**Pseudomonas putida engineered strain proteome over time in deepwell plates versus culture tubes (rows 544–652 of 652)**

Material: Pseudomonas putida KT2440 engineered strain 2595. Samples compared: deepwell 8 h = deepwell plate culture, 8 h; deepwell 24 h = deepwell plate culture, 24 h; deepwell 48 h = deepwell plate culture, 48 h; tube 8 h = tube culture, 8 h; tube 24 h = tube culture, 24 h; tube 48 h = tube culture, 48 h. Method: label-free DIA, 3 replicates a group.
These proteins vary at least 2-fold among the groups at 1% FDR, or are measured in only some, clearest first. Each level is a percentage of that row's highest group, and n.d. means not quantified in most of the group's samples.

| gene | protein | deepwell 8 h | deepwell 24 h | deepwell 48 h | tube 8 h | tube 24 h | tube 48 h |
| --- | --- | --- | --- | --- | --- | --- | --- |
| thiO | Glycine oxidase | 77 | 62 | 88 | 100 | 59 | 35 |
| malQ | 4-alpha-glucanotransferase | 80 | 100 | 88 | 48 | 51 | 44 |
| cysP | Sulfate ABC transporter, periplasmic sulfate-binding protein | 55 | 28 | n.d. | 67 | 100 | n.d. |
| PP_2486 | NADH-dependent flavin oxidoreductase, Oye family | 81 | 87 | 100 | 75 | 85 | 48 |
| aceA | Isocitrate lyase | 48 | 64 | 65 | 60 | 100 | 68 |
| sdhD | Succinate dehydrogenase, hydrophobic membrane anchor protein | 47 | 58 | 66 | 76 | 91 | 100 |
| PP_4943 | Glycosyl transferase, putative | 73 | 26 | 65 | 100 | 85 | 96 |
| PP_2793 | Acyl-CoA dehydrogenase family protein | n.d. | 49 | 26 | n.d. | 100 | 62 |
| PP_1347 | Glutathione S-transferase family protein | 41 | 52 | 52 | 56 | 59 | 100 |
| PP_1398 | Flavin reductase like domain-containing protein | 67 | 88 | 100 | 41 | 56 | 28 |
| PP_2526 | Integral membrane protein | 30 | 80 | 29 | 28 | 100 | n.d. |
| murC | UDP-N-acetylmuramate--L-alanine ligase | 46 | 62 | 81 | 47 | 69 | 100 |
| PP_1157 | Acetolactate synthase, catabolic, putative | 100 | 79 | 47 | 93 | 81 | 95 |
| PP_0957 | Arabinose 5-phosphate isomerase | 59 | 74 | 84 | 44 | 85 | 100 |
| PP_1358 | Heme iron utilization protein | 89 | 100 | 95 | 41 | 40 | 45 |
| gcvP2 | Glycine dehydrogenase (decarboxylating) 2 | 72 | 100 | 62 | 42 | 70 | 67 |
| PP_3990 | Membrane protein, putative | 100 | 77 | 29 | n.d. | n.d. | n.d. |
| PP_2545 | Trans-aconitate methyltransferase, putative | 33 | 65 | 100 | 32 | 61 | 64 |
| PP_3157 | Inositol monophosphatase family protein | 59 | 73 | 36 | 93 | 100 | 74 |
| fpvA | Outer membrane ferripyoverdine receptor | n.d. | n.d. | 35 | n.d. | 89 | 100 |
| PP_5077 | SPOR domain-containing protein | 79 | 41 | 37 | 100 | 43 | 66 |
| mutS | DNA mismatch repair protein MutS | 79 | 39 | 47 | 100 | 70 | 65 |
| metY | O-acetylhomoserine sulfhydrylase | 100 | 66 | 62 | 72 | 59 | 47 |
| thiL | Thiamine-monophosphate kinase | 33 | n.d. | 46 | 56 | 65 | 100 |
| wspC | Probable biofilm formation methyltransferase WspC | 100 | 77 | 84 | 53 | 78 | 36 |
| ispA | Geranyltranstransferase | 97 | 61 | 38 | 83 | 100 | 53 |
| pcnB | Poly(A) polymerase I | 47 | 71 | 100 | 45 | 59 | 72 |
| PP_4932 | D-arabinose 1-dehydrogenase | 46 | 54 | 100 | 31 | 50 | 49 |
| PP_0582 | Thiolase family protein | 47 | 79 | 62 | 43 | 65 | 100 |
| ubiD | 3-octaprenyl-4-hydroxybenzoate carboxy-lyase | 38 | 62 | 100 | 50 | 34 | 57 |
| dapD | 2,3,4,5-tetrahydropyridine-2,6-dicarboxylate N-succinyltransferase | 100 | 74 | 46 | 79 | 70 | 78 |
| der | GTPase Der | 64 | 66 | 100 | 47 | 48 | 69 |
| PP_2258 | Sensory box protein | 86 | 79 | 100 | 44 | 36 | n.d. |
| aroE-1 | Shikimate dehydrogenase (NADP(+)) | 100 | 44 | 56 | 53 | 51 | 78 |
| PP_0768 | Response regulator/TPR domain protein | 92 | 86 | 100 | 86 | 80 | 41 |
| rarD-3 | RarD protein | 100 | 37 | n.d. | 100 | n.d. | n.d. |
| PP_2450 | GTP pyrophosphokinase | 100 | n.d. | n.d. | 38 | n.d. | n.d. |
| cti | Esterified fatty acid cis/trans isomerase | 34 | 47 | 100 | 52 | 90 | 55 |
| glpK | Glycerol kinase | 40 | 67 | 63 | 54 | 75 | 100 |
| PP_3096 | Type VI secretion system baseplate subunit TssG | 38 | 100 | 54 | 31 | 68 | 58 |
| flgI | Flagellar P-ring protein | 100 | n.d. | n.d. | 43 | n.d. | n.d. |
| PP_3922 | SohB protein, peptidase U7 family | 89 | 59 | 62 | 100 | 54 | 45 |
| PP_0509 | Uncharacterized protein | 45 | 63 | 70 | 68 | 95 | 100 |
| arcC | Carbamate kinase | 79 | 100 | 48 | 67 | 82 | 77 |
| PP_0742 | Renalase | 51 | 100 | 72 | 50 | 72 | 96 |
| betB | Betaine aldehyde dehydrogenase | 55 | 87 | 100 | 37 | 45 | 46 |
| PP_4760 | Alcohol dehydrogenase, zinc-containing | 54 | 91 | 83 | 48 | 62 | 100 |
| PP_3644 | Monooxygenase subunit, putative | 33 | 45 | 99 | 69 | 88 | 100 |
| PP_1964 | Deoxynucleotide monophosphate kinase, putative | 42 | 49 | 63 | 75 | 90 | 100 |
| PP_5156 | DUF4399 domain-containing protein | 100 | 77 | 48 | 79 | 85 | 39 |
| PP_0299 | Uncharacterized protein | 60 | 93 | 38 | 58 | 100 | 91 |
| PP_0870 | Glycine betaine/carnitine/choline ABC transporter, periplasmic binding protein, putative | 100 | 47 | 51 | 58 | 44 | 41 |
| PP_0847 | Ferredoxin, 2Fe-2S | 75 | 43 | 74 | 98 | 100 | 89 |
| PP_2223 | Uncharacterized protein | 34 | 57 | 100 | 42 | 39 | 34 |
| cobL | Precorrin-6Y C5,15-methyltransferase (Decarboxylating) | 50 | 46 | 35 | 71 | 100 | 74 |
| mreC | Rod shape determining protein MreC | 91 | 53 | 34 | 100 | 59 | n.d. |
| PP_3127 | Exopolysaccharide transport protein, putative | 44 | 83 | 74 | 61 | 100 | 42 |
| hupA | DNA-binding protein HU-alpha | 45 | 67 | 46 | 43 | 76 | 100 |
| PP_0122 | DUF2782 domain-containing protein | 71 | 67 | 44 | 72 | 100 | 47 |
| sbcC | Exonuclease SbcC | 65 | 39 | 49 | 100 | 67 | 56 |
| fdxA | Ferredoxin 1 | 95 | 79 | 44 | 100 | 98 | 69 |
| csuC | Type 1 pili usher pathway chaperone CsuC | 63 | 91 | 100 | 66 | 81 | 38 |
| PP_1720 | Alcohol dehydrogenase, zinc-containing | 87 | 85 | 39 | 100 | 81 | 56 |
| PP_0864 | Ornithine decarboxylase, putative | 44 | 54 | 49 | 55 | 54 | 100 |
| PP_0335 | Glutathione S-transferase family protein | 71 | 84 | 39 | 91 | 100 | 99 |
| PP_4911 | ABC-type transport auxiliary lipoprotein component domain-containing protein | 83 | 100 | 96 | 80 | 45 | 83 |
| PP_0581 | 3-oxoacyl-(Acyl-carrier-protein) reductase | 48 | 86 | 95 | 52 | 65 | 100 |
| astB | N-succinylarginine dihydrolase | 95 | 100 | 49 | 99 | 89 | 86 |
| PP_4583 | Peptidase, putative | 100 | 88 | 95 | 63 | 38 | 47 |
| PP_4849 | DnaK protein, putative | 81 | 54 | 48 | 100 | 43 | 38 |
| moaC | Cyclic pyranopterin monophosphate synthase | 100 | 88 | 36 | 59 | 63 | 46 |
| PP_0712 | ADP/GDP-polyphosphate phosphotransferase | 60 | 100 | 88 | 53 | 38 | 76 |
| PP_4942 | GNAT family N-acetyltransferase | 55 | 85 | 36 | 100 | 97 | 89 |
| PP_3968 | Histidine kinase | 38 | 100 | 64 | 49 | 82 | 92 |
| arcD | Arginine/ornithine antiporter | 47 | 62 | 100 | 63 | 55 | 78 |
| PP_2131 | ABC transporter, ATP-binding protein | 100 | 53 | 56 | 59 | 58 | 47 |
| PP_0116 | Lipoprotein, putative | 44 | 65 | 74 | 50 | 69 | 100 |
| glgP | Alpha-1,4 glucan phosphorylase | 50 | 71 | 76 | 47 | 52 | 100 |
| PP_1289 | UPF0246 protein PP_1289 | 75 | 71 | 87 | 100 | 82 | 50 |
| PP_0574 | DNA-binding response regulator, LuxR family | 91 | 60 | 55 | 100 | 48 | 39 |
| PP_0357 | ACT domain protein | 66 | 85 | 84 | 46 | 61 | 100 |
| mqo3 | Probable malate:quinone oxidoreductase 3 | 49 | 100 | 90 | 45 | 98 | 84 |
| PP_2121 | Lipoprotein, putative | 81 | 80 | 77 | 100 | 69 | 44 |
| arsC-2 | Arsenate reductase | 100 | 46 | 42 | 97 | 61 | n.d. |
| ccoO-2 | Cytochrome c oxidase, cbb3-type, subunit II | 58 | 100 | 65 | 61 | 75 | 43 |
| PP_0127 | Thiol:disulfide interchange protein | 100 | 84 | 77 | 84 | 71 | 44 |
| gshA | Glutamate--cysteine ligase | 100 | 57 | 46 | 85 | 57 | 50 |
| PP_2032 | ATPase, putative | 41 | 43 | 67 | 100 | 72 | 100 |
| PP_4939 | Glycosyltransferase family 2 protein | 80 | 62 | 51 | 100 | 71 | 49 |
| PP_0580 | MaoC domain protein | 43 | 65 | 100 | 47 | 43 | 97 |
| fadH | 2,4-dienoyl-CoA reductase FadH | 54 | 87 | 80 | 42 | 46 | 100 |
| PP_3106 | Uncharacterized protein | 46 | 49 | 54 | 71 | 100 | 71 |
| PP_0201 | YbaK/aminoacyl-tRNA synthetase-associated domain-containing protein | n.d. | 98 | 98 | n.d. | 48 | 100 |
| coaBC | Phosphopantothenoylcysteine decarboxylase/phosphopantothenate--cysteine ligase | 72 | 81 | 100 | 45 | 50 | 46 |
| dapF-1 | Diaminopimelate epimerase | 56 | 44 | 45 | 100 | 52 | 50 |
| PP_1987 | Methlytransferase, UbiE/COQ5 family | 86 | 54 | 62 | 90 | 100 | 49 |
| PP_4787 | PhoH family protein | 100 | 66 | 69 | 96 | 69 | 46 |
| PP_3762 | Response regulator | 45 | 66 | 67 | 50 | 66 | 100 |
| PP_1646 | Thioredoxin, putative | 78 | 100 | 98 | 73 | 96 | 45 |
| PP_4872 | UPF0313 protein PP_4872 | 60 | n.d. | n.d. | 100 | 45 | n.d. |
| kdpA | Potassium-transporting ATPase potassium-binding subunit | n.d. | 66 | n.d. | n.d. | 47 | 100 |
| PP_1369 | DUF2334 domain-containing protein | 46 | 55 | 72 | 61 | 100 | 83 |
| ttgB | Probable efflux pump membrane transporter TtgB | 94 | 100 | 83 | 47 | 50 | 45 |
| PP_5283 | Periplasmic dipeptide-binding protein, putative | 78 | 77 | 99 | 100 | 97 | 48 |
| PP_4858 | Phage infection protein | n.d. | 100 | 46 | n.d. | n.d. | 84 |
| PP_1941 | HTH tetR-type domain-containing protein | 100 | 46 | 52 | 97 | 83 | 59 |
| dnaG | DNA primase | 88 | 56 | 61 | 100 | 82 | 49 |
| cheZ | Protein phosphatase CheZ | 78 | 66 | 75 | 100 | 83 | 48 |
| glgA | Glycogen synthase | 91 | n.d. | n.d. | 100 | n.d. | n.d. |